**Serum metabolites of Brahman calves by sex and temperament at weaning and four days after weaning**

Brahman calves (Bos indicus) were grouped by sex (bulls and heifers) and by temperament, with calm animals set apart from excitable, temperamental ones. Blood serum was taken at the day of weaning and again four days later, when the calves had lost access to their dams' milk. Small polar metabolites such as sugars, organic acids and amino acids were measured by gas chromatography–mass spectrometry after chemical derivatization.

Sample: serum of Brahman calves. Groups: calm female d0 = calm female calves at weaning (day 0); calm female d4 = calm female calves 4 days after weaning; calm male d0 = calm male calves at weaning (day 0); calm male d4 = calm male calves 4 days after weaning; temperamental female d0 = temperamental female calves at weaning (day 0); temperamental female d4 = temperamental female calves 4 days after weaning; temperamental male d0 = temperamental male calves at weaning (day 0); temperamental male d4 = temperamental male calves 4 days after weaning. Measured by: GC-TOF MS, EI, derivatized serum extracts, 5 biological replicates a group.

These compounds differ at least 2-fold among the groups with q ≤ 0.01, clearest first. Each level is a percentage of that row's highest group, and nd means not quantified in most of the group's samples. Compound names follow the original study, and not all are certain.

metabolite,calm female d0,calm female d4,calm male d0,calm male d4,temperamental female d0,temperamental female d4,temperamental male d0,temperamental male d4
Phenaceturic acid,100,44,80,56,55,18,66,33
Lactulose,73,10,45,12,54,9,100,11
N-Methylalanine,47,100,42,88,35,68,25,60
Hippuric acid,63,100,58,92,33,61,35,90
3-Hydroxybutyric acid,51,74,56,100,38,77,23,32
Malic acid,28,24,28,32,52,35,45,100
Hydrocinnamic acid,51,100,45,65,19,39,27,58
Citramalic acid,25,21,31,35,100,45,83,75
Mannose,55,89,41,90,60,91,62,100
Glycerol 3-galactoside,30,47,30,45,43,100,43,99
trans-4-Hydroxyproline,94,87,100,45,58,56,74,50
Aspartic acid,79,100,62,36,30,39,36,27
Threonine,100,51,87,50,67,45,66,42
Ribonic acid,54,65,35,87,45,72,55,100
Tryptophan,88,84,100,69,73,41,83,48
Glycerol,37,52,31,55,44,100,34,64
Glycerol 3-phosphate,100,58,94,43,69,51,43,31
Lactic acid,46,33,54,36,100,67,90,81
Tyrosine,94,59,100,59,80,51,73,48
N-Acetylglycine,62,100,53,94,63,95,47,36
Arachidonic acid,52,100,54,93,41,75,58,84

In every sex and temperament group, hippuric acid and hydrocinnamic acid are higher four days after weaning than at weaning. Hippurate is made from microbially derived benzoate, so this fits a dietary shift from milk toward forage. A disaccharide annotated as lactulose drops sharply by day four in all groups, consistent with the end of milk intake, although GC–MS can confuse it with closely related sugars such as lactose.